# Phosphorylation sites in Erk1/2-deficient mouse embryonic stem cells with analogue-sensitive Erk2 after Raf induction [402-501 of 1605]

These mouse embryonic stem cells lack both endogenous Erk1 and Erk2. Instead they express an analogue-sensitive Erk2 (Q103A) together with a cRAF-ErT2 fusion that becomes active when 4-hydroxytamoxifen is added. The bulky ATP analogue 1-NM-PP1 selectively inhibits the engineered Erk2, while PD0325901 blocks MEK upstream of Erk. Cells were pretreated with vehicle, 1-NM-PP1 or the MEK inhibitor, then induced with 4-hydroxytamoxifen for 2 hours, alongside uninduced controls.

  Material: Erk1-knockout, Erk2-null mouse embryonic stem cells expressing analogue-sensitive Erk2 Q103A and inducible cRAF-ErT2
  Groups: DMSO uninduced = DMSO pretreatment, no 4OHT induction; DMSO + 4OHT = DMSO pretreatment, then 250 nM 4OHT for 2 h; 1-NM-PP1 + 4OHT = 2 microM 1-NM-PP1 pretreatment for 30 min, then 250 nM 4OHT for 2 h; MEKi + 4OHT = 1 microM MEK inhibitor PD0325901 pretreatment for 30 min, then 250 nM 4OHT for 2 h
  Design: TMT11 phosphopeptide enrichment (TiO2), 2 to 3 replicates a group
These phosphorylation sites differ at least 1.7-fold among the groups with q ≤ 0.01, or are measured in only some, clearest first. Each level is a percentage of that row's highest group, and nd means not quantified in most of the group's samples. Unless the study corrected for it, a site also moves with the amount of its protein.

  Knl1 S796 Outer kinetochore KNL1 complex subunit KNL1 [Q66JQ7]: DMSO uninduced = 36, DMSO + 4OHT = 100, 1-NM-PP1 + 4OHT = 40, MEKi + 4OHT = 39
  Elac2 S732 Zinc phosphodiesterase ELAC protein 2 [Q80Y81]: DMSO uninduced = 32, DMSO + 4OHT = 100, 1-NM-PP1 + 4OHT = 38, MEKi + 4OHT = 38
  Dync1li1 S516 Cytoplasmic dynein 1 light intermediate chain 1 [Q8R1Q8]: DMSO uninduced = 45, DMSO + 4OHT = 100, 1-NM-PP1 + 4OHT = 54, MEKi + 4OHT = 33
  Larp1 T1050 La-related protein 1 [Q6ZQ58]: DMSO uninduced = 17, DMSO + 4OHT = 100, 1-NM-PP1 + 4OHT = 30, MEKi + 4OHT = 26
  Dtl S484 Denticleless protein homolog [Q3TLR7]: DMSO uninduced = 37, DMSO + 4OHT = 100, 1-NM-PP1 + 4OHT = 41, MEKi + 4OHT = 31
  Supt6h S91 Transcription elongation factor SPT6 [Q62383]: DMSO uninduced = 38, DMSO + 4OHT = 100, 1-NM-PP1 + 4OHT = 39, MEKi + 4OHT = 20
  Usp15 T237 Ubiquitin carboxyl-terminal hydrolase 15 [Q8R5H1]: DMSO uninduced = 36, DMSO + 4OHT = 100, 1-NM-PP1 + 4OHT = 41, MEKi + 4OHT = 35
  Dync1li1 T513 Cytoplasmic dynein 1 light intermediate chain 1 [Q8R1Q8]: DMSO uninduced = 37, DMSO + 4OHT = 100, 1-NM-PP1 + 4OHT = 43, MEKi + 4OHT = 42
  Cttnbp2nl S559 and/or S562 CTTNBP2 N-terminal-like protein [Q99LJ0]: DMSO uninduced = 25, DMSO + 4OHT = 100, 1-NM-PP1 + 4OHT = 38, MEKi + 4OHT = 33
  Ubap2l S879 Ubiquitin-associated protein 2-like [Q80X50]: DMSO uninduced = 41, DMSO + 4OHT = 100, 1-NM-PP1 + 4OHT = 46, MEKi + 4OHT = 32
  KIF3A S687 Kinesin-like protein KIF3A [Q9Y496]: DMSO uninduced = 30, DMSO + 4OHT = 100, 1-NM-PP1 + 4OHT = 38, MEKi + 4OHT = 27
  Ift88 S754 Intraflagellar transport protein 88 homolog [Q61371]: DMSO uninduced = 97, DMSO + 4OHT = 100, 1-NM-PP1 + 4OHT = 39, MEKi + 4OHT = 22
  Tom1 S180 Target of Myb1 membrane trafficking protein [O88746]: DMSO uninduced = 27, DMSO + 4OHT = 100, 1-NM-PP1 + 4OHT = 33, MEKi + 4OHT = 38
  Ranbp3 S62 Ran-binding protein 3 [Q9CT10]: DMSO uninduced = 73, DMSO + 4OHT = 100, 1-NM-PP1 + 4OHT = 67, MEKi + 4OHT = 32
  Igf2r S2476 Cation-independent mannose-6-phosphate receptor [Q07113]: DMSO uninduced = 34, DMSO + 4OHT = 100, 1-NM-PP1 + 4OHT = 41, MEKi + 4OHT = 38
  Rps6kb2 S423 Ribosomal protein S6 kinase beta-2 [Q9Z1M4]: DMSO uninduced = 18, DMSO + 4OHT = 100, 1-NM-PP1 + 4OHT = 47, MEKi + 4OHT = 41
  Gtse1 S66 G2 and S phase-expressed protein 1 [Q8R080]: DMSO uninduced = 32, DMSO + 4OHT = 100, 1-NM-PP1 + 4OHT = 35, MEKi + 4OHT = 28
  Hectd1 S1572 E3 ubiquitin-protein ligase HECTD1 [Q69ZR2]: DMSO uninduced = 80, DMSO + 4OHT = 33, 1-NM-PP1 + 4OHT = 64, MEKi + 4OHT = 100
  Sh3bgrl2 S103 SH3 domain-binding glutamic acid-rich-like protein 2 [Q8BG73]: DMSO uninduced = 42, DMSO + 4OHT = 100, 1-NM-PP1 + 4OHT = 48, MEKi + 4OHT = 39
  Map1b S1793 Microtubule-associated protein 1B [P14873]: DMSO uninduced = 31, DMSO + 4OHT = 100, 1-NM-PP1 + 4OHT = 55, MEKi + 4OHT = 33
  Zfyve9 S28 Zinc finger FYVE domain-containing protein [A2A8R0]: DMSO uninduced = 28, DMSO + 4OHT = 100, 1-NM-PP1 + 4OHT = 40, MEKi + 4OHT = 37
  Plcb3 S1105 1-phosphatidylinositol 4,5-bisphosphate phosphodiesterase beta-3 [P51432]: DMSO uninduced = 50, DMSO + 4OHT = 100, 1-NM-PP1 + 4OHT = 39, MEKi + 4OHT = 23
  Nelfa S363 Negative elongation factor A [Q8BG30]: DMSO uninduced = 43, DMSO + 4OHT = 100, 1-NM-PP1 + 4OHT = 44, MEKi + 4OHT = 31
  Nsrp1 S432 Nuclear speckle splicing regulatory protein 1 [Q5NCR9]: DMSO uninduced = 100, DMSO + 4OHT = 57, 1-NM-PP1 + 4OHT = 43, MEKi + 4OHT = 18
  Pitpnc1 T278 Cytoplasmic phosphatidylinositol transfer protein 1 [Q8K4R4]: DMSO uninduced = 34, DMSO + 4OHT = 100, 1-NM-PP1 + 4OHT = 64, MEKi + 4OHT = 43
  Pom121 S354 Nuclear envelope pore membrane protein POM 121 [Q8K3Z9]: DMSO uninduced = 43, DMSO + 4OHT = 100, 1-NM-PP1 + 4OHT = 40, MEKi + 4OHT = 26
  Bod1l S637 Biorientation of chromosomes in cell division protein 1-like 1 [E9Q6J5]: DMSO uninduced = 40, DMSO + 4OHT = 100, 1-NM-PP1 + 4OHT = 45, MEKi + 4OHT = 28
  Cxxc1 S100 CXXC-type zinc finger protein 1 [Q9CWW7]: DMSO uninduced = 100, DMSO + 4OHT = 41, 1-NM-PP1 + 4OHT = 41, MEKi + 4OHT = 22
  Bin2 S392 Bridging integrator 2 [D3Z6Q9]: DMSO uninduced = 45, DMSO + 4OHT = 100, 1-NM-PP1 + 4OHT = 27, MEKi + 4OHT = 19
  Evl T341 Ena/VASP-like protein [P70429]: DMSO uninduced = 29, DMSO + 4OHT = 100, 1-NM-PP1 + 4OHT = 46, MEKi + 4OHT = 38
  Aspscr1 S284 Tether containing UBX domain for GLUT4 [Q8VBT9]: DMSO uninduced = 33, DMSO + 4OHT = 100, 1-NM-PP1 + 4OHT = 44, MEKi + 4OHT = 35
  RPS6KB1 S447 Ribosomal protein S6 kinase beta-1 [P23443]: DMSO uninduced = 22, DMSO + 4OHT = 100, 1-NM-PP1 + 4OHT = 52, MEKi + 4OHT = 31
  Pcif1 T150 mRNA (2'-O-methyladenosine-N(6)-)-methyltransferase [P59114]: DMSO uninduced = 41, DMSO + 4OHT = 100, 1-NM-PP1 + 4OHT = 45, MEKi + 4OHT = 41
  RPS6 S240 Small ribosomal subunit protein eS6 [P62753]: DMSO uninduced = 88, DMSO + 4OHT = 100, 1-NM-PP1 + 4OHT = 52, MEKi + 4OHT = 22
  Tns3 S769 Tensin-3 [Q5SSZ5]: DMSO uninduced = 37, DMSO + 4OHT = 100, 1-NM-PP1 + 4OHT = 54, MEKi + 4OHT = 27
  Sall3 S646 Sal-like protein 3 [Q62255]: DMSO uninduced = 48, DMSO + 4OHT = 100, 1-NM-PP1 + 4OHT = 54, MEKi + 4OHT = 36
  Slf2 S318 SMC5-SMC6 complex localization factor protein 2 [Q6P9P0]: DMSO uninduced = 46, DMSO + 4OHT = 100, 1-NM-PP1 + 4OHT = 52, MEKi + 4OHT = 31
  Iqsec1 S108 IQ motif and SEC7 domain-containing protein 1 [Q8R0S2]: DMSO uninduced = 26, DMSO + 4OHT = 100, 1-NM-PP1 + 4OHT = 40, MEKi + 4OHT = 36
  Ticrr S1763 Treslin [Q8BQ33]: DMSO uninduced = 35, DMSO + 4OHT = 100, 1-NM-PP1 + 4OHT = 66, MEKi + 4OHT = 27
  Tti2 S21 TELO2-interacting protein 2 [Q8BGV4]: DMSO uninduced = 38, DMSO + 4OHT = 100, 1-NM-PP1 + 4OHT = 49, MEKi + 4OHT = 45
  Sgta S307 Small glutamine-rich tetratricopeptide repeat-containing protein alpha [Q8BJU0]: DMSO uninduced = 46, DMSO + 4OHT = 100, 1-NM-PP1 + 4OHT = 74, MEKi + 4OHT = 32
  Pakap S936 PALM2-AKAP2 fusion protein [O54931]: DMSO uninduced = 53, DMSO + 4OHT = 100, 1-NM-PP1 + 4OHT = 52, MEKi + 4OHT = 21
  Atxn2l T505 Ataxin-2-like protein [Q7TQH0]: DMSO uninduced = 33, DMSO + 4OHT = 100, 1-NM-PP1 + 4OHT = 29, MEKi + 4OHT = 23
  Polr1f S318 DNA-directed RNA polymerase I subunit RPA43 [Q78WZ7]: DMSO uninduced = 22, DMSO + 4OHT = 100, 1-NM-PP1 + 4OHT = 40, MEKi + 4OHT = 28
  Bcl9l S118 B-cell CLL/lymphoma 9-like protein [Q67FY2]: DMSO uninduced = 53, DMSO + 4OHT = 100, 1-NM-PP1 + 4OHT = 47, MEKi + 4OHT = 29
  Dbnl S291 Drebrin-like protein [Q62418]: DMSO uninduced = 19, DMSO + 4OHT = 100, 1-NM-PP1 + 4OHT = 45, MEKi + 4OHT = 42
  Zfp36l2/Zfp36l1 S480 mRNA decay activator protein ZFP36L2 [P23949]: DMSO uninduced = 38, DMSO + 4OHT = 100, 1-NM-PP1 + 4OHT = 61, MEKi + 4OHT = 43
  Rsrc2 S45 Arginine/serine-rich coiled-coil protein 2 [A2RTL5]: DMSO uninduced = 50, DMSO + 4OHT = 100, 1-NM-PP1 + 4OHT = 48, MEKi + 4OHT = 25
  RNF216 S719 E3 ubiquitin-protein ligase RNF216 [Q9NWF9]: DMSO uninduced = 100, DMSO + 4OHT = 81, 1-NM-PP1 + 4OHT = 43, MEKi + 4OHT = 30
  DMAP1 S456 and/or S460 DNA methyltransferase 1-associated protein 1 [Q9NPF5]: DMSO uninduced = 100, DMSO + 4OHT = 74, 1-NM-PP1 + 4OHT = 29, MEKi + 4OHT = 17
  RPS6 T241 Small ribosomal subunit protein eS6 [P62753]: DMSO uninduced = 60, DMSO + 4OHT = 100, 1-NM-PP1 + 4OHT = 42, MEKi + 4OHT = 27
  Lmna S407 Prelamin-A/C [P48678]: DMSO uninduced = 89, DMSO + 4OHT = 100, 1-NM-PP1 + 4OHT = 38, MEKi + 4OHT = 25
  Ahnak S5525 AHNAK nucleoprotein [E9Q616]: DMSO uninduced = 55, DMSO + 4OHT = 33, 1-NM-PP1 + 4OHT = 77, MEKi + 4OHT = 100
  Rbm3 S135 RNA-binding protein 3 [O89086]: DMSO uninduced = 47, DMSO + 4OHT = 100, 1-NM-PP1 + 4OHT = 36, MEKi + 4OHT = 22
  Plekha7 Y653 Pleckstrin homology domain-containing family A member 7 [Q3UIL6]: DMSO uninduced = 44, DMSO + 4OHT = 32, 1-NM-PP1 + 4OHT = 51, MEKi + 4OHT = 100
  Ank3 S1883 Ankyrin-3 [G5E8K5]: DMSO uninduced = 42, DMSO + 4OHT = 100, 1-NM-PP1 + 4OHT = 47, MEKi + 4OHT = 38
  Sf3b2 S326 Splicing factor 3B subunit 2 [Q3UJB0]: DMSO uninduced = 61, DMSO + 4OHT = 100, 1-NM-PP1 + 4OHT = 35, MEKi + 4OHT = 23
  Smg6 S483 Telomerase-binding protein EST1A [P61406]: DMSO uninduced = 38, DMSO + 4OHT = 100, 1-NM-PP1 + 4OHT = 60, MEKi + 4OHT = 40
  Mrtfb S913 Myocardin-related transcription factor B [P59759]: DMSO uninduced = 39, DMSO + 4OHT = 100, 1-NM-PP1 + 4OHT = 46, MEKi + 4OHT = 37
  Ybx3 S52 Y-box-binding protein 3 [Q9JKB3]: DMSO uninduced = 70, DMSO + 4OHT = 35, 1-NM-PP1 + 4OHT = 65, MEKi + 4OHT = 100
  IQGAP2 S16 Ras GTPase-activating-like protein IQGAP2 [Q13576]: DMSO uninduced = 32, DMSO + 4OHT = 100, 1-NM-PP1 + 4OHT = 47, MEKi + 4OHT = 44
  Lca5 S537 and/or S543 Lebercilin [Q80ST9]: DMSO uninduced = 44, DMSO + 4OHT = 100, 1-NM-PP1 + 4OHT = 45, MEKi + 4OHT = 35
  PFKFB2 S483 and/or S493 6-phosphofructo-2-kinase/fructose-2,6-bisphosphatase 2 [O60825]: DMSO uninduced = 48, DMSO + 4OHT = 100, 1-NM-PP1 + 4OHT = 48, MEKi + 4OHT = 32
  Sipa1l1 S288 Signal-induced proliferation-associated 1-like protein 1 [Q8C0T5]: DMSO uninduced = 44, DMSO + 4OHT = 100, 1-NM-PP1 + 4OHT = 59, MEKi + 4OHT = 34
  Ppp1r12c S411 Protein phosphatase 1 regulatory subunit 12C [Q3UMT1]: DMSO uninduced = 39, DMSO + 4OHT = 100, 1-NM-PP1 + 4OHT = 50, MEKi + 4OHT = 42
  H3-3A/H3-5/H3C1/… S11 Histone H3.3 [P84243]: DMSO uninduced = 100, DMSO + 4OHT = 86, 1-NM-PP1 + 4OHT = 60, MEKi + 4OHT = 33
  Ccdc18 S1356 Coiled-coil domain-containing protein 18 [Q640L5]: DMSO uninduced = 34, DMSO + 4OHT = 100, 1-NM-PP1 + 4OHT = 50, MEKi + 4OHT = 39
  Rnf17 S381 RING finger protein 17 [Q99MV7]: DMSO uninduced = 36, DMSO + 4OHT = 100, 1-NM-PP1 + 4OHT = 45, MEKi + 4OHT = 38
  Msh6 S60 DNA mismatch repair protein Msh6 [P54276]: DMSO uninduced = 48, DMSO + 4OHT = 100, 1-NM-PP1 + 4OHT = 44, MEKi + 4OHT = 34
  Myo10 S2061 Unconventional myosin-X [F8VQB6]: DMSO uninduced = 100, DMSO + 4OHT = 40, 1-NM-PP1 + 4OHT = 32, MEKi + 4OHT = 28
  Slu7 S514 Pre-mRNA-splicing factor SLU7 [Q8BHJ9]: DMSO uninduced = 100, DMSO + 4OHT = 24, 1-NM-PP1 + 4OHT = 33, MEKi + 4OHT = 28
  Ticrr S1531 Treslin [Q8BQ33]: DMSO uninduced = 100, DMSO + 4OHT = 58, 1-NM-PP1 + 4OHT = 44, MEKi + 4OHT = 21
  Dapk3 S301 Death-associated protein kinase 3 [O54784]: DMSO uninduced = 26, DMSO + 4OHT = 60, 1-NM-PP1 + 4OHT = 85, MEKi + 4OHT = 100
  CPSF6 S181 Cleavage and polyadenylation specificity factor subunit 6 [Q16630]: DMSO uninduced = 100, DMSO + 4OHT = 77, 1-NM-PP1 + 4OHT = 38, MEKi + 4OHT = 23
  Cfap36 S85 Cilia- and flagella-associated protein 36 [Q8C6E0]: DMSO uninduced = 37, DMSO + 4OHT = 100, 1-NM-PP1 + 4OHT = 40, MEKi + 4OHT = 38
  FLNC S2236 Filamin-C [Q14315]: DMSO uninduced = 26, DMSO + 4OHT = 100, 1-NM-PP1 + 4OHT = 56, MEKi + 4OHT = 44
  Pbdc1 S184 Protein PBDC1 [Q9D0B6]: DMSO uninduced = 100, DMSO + 4OHT = 87, 1-NM-PP1 + 4OHT = 34, MEKi + 4OHT = 18
  Sqstm1 T271 Sequestosome-1 [Q64337]: DMSO uninduced = 48, DMSO + 4OHT = 100, 1-NM-PP1 + 4OHT = 42, MEKi + 4OHT = 35
  Arhgap21 S918 Rho GTPase-activating protein 21 [Q6DFV3]: DMSO uninduced = 42, DMSO + 4OHT = 100, 1-NM-PP1 + 4OHT = 73, MEKi + 4OHT = 34
  EPB41L1 S540 Band 4.1-like protein 1 [Q9H4G0]: DMSO uninduced = 37, DMSO + 4OHT = 100, 1-NM-PP1 + 4OHT = 41, MEKi + 4OHT = 45
  Rbmxl2 S212 [Q9DAE2]: DMSO uninduced = 100, DMSO + 4OHT = 71, 1-NM-PP1 + 4OHT = 52, MEKi + 4OHT = 25
  Cactin S121 Splicing factor Cactin [Q9CS00]: DMSO uninduced = 100, DMSO + 4OHT = 67, 1-NM-PP1 + 4OHT = 49, MEKi + 4OHT = 26
  Ptpn21 S676 Tyrosine-protein phosphatase non-receptor type 21 [Q62136]: DMSO uninduced = 24, DMSO + 4OHT = 20, 1-NM-PP1 + 4OHT = 35, MEKi + 4OHT = 100
  Shroom3 S1161 Protein Shroom3 [Q9QXN0]: DMSO uninduced = 33, DMSO + 4OHT = 100, 1-NM-PP1 + 4OHT = 43, MEKi + 4OHT = 31
  RPS6 S247 Small ribosomal subunit protein eS6 [P62753]: DMSO uninduced = 82, DMSO + 4OHT = 100, 1-NM-PP1 + 4OHT = 38, MEKi + 4OHT = 20
  TRA2B/SRSF1/TRA2A/… S280 Transformer-2 protein homolog beta [P62995]: DMSO uninduced = 100, DMSO + 4OHT = 61, 1-NM-PP1 + 4OHT = 47, MEKi + 4OHT = 27
  Lmna S406 Prelamin-A/C [P48678]: DMSO uninduced = 97, DMSO + 4OHT = 100, 1-NM-PP1 + 4OHT = 37, MEKi + 4OHT = 25
  Zzz3 S97 ZZ-type zinc finger-containing protein 3 [Q6KAQ7]: DMSO uninduced = 27, DMSO + 4OHT = 100, 1-NM-PP1 + 4OHT = 55, MEKi + 4OHT = 22
  Eif4b S424 Eukaryotic translation initiation factor 4B [Q8BGD9]: DMSO uninduced = 48, DMSO + 4OHT = 100, 1-NM-PP1 + 4OHT = 45, MEKi + 4OHT = 22
  Rrp1 S489 Ribosomal RNA processing protein 1 homolog A [P56183]: DMSO uninduced = 41, DMSO + 4OHT = 100, 1-NM-PP1 + 4OHT = 34, MEKi + 4OHT = 30
  Pdap1 S176 28 kDa heat- and acid-stable phosphoprotein [Q3UHX2]: DMSO uninduced = 29, DMSO + 4OHT = 100, 1-NM-PP1 + 4OHT = 49, MEKi + 4OHT = 45
  Epha2 T899 Ephrin type-A receptor 2 [Q03145]: DMSO uninduced = 39, DMSO + 4OHT = 100, 1-NM-PP1 + 4OHT = 73, MEKi + 4OHT = 44
  Gabpa S303 GA-binding protein alpha chain [Q00422]: DMSO uninduced = 60, DMSO + 4OHT = 100, 1-NM-PP1 + 4OHT = 37, MEKi + 4OHT = 35
  Sgta S309 Small glutamine-rich tetratricopeptide repeat-containing protein alpha [Q8BJU0]: DMSO uninduced = 54, DMSO + 4OHT = 100, 1-NM-PP1 + 4OHT = 79, MEKi + 4OHT = 26
  Klf10 S248 Krueppel-like factor 10 [O89091]: DMSO uninduced = 53, DMSO + 4OHT = 100, 1-NM-PP1 + 4OHT = 33, MEKi + 4OHT = 52
  Fam91a1 S674 Protein FAM91A1 [Q3UVG3]: DMSO uninduced = 43, DMSO + 4OHT = 100, 1-NM-PP1 + 4OHT = 74, MEKi + 4OHT = 26
  Ptbp1 S52 Polypyrimidine tract-binding protein 1 [P17225]: DMSO uninduced = 38, DMSO + 4OHT = 100, 1-NM-PP1 + 4OHT = 42, MEKi + 4OHT = 49
  Ostf1 S203 Osteoclast-stimulating factor 1 [Q62422]: DMSO uninduced = 43, DMSO + 4OHT = 100, 1-NM-PP1 + 4OHT = 68, MEKi + 4OHT = 41
  Itgam S634 Integrin alpha-M [P05555]: DMSO uninduced = 27, DMSO + 4OHT = 100, 1-NM-PP1 + 4OHT = 31, MEKi + 4OHT = 26
  Zscan10 S516 Zinc finger and SCAN domain-containing protein 10 [Q3URR7]: DMSO uninduced = 100, DMSO + 4OHT = 41, 1-NM-PP1 + 4OHT = 35, MEKi + 4OHT = 22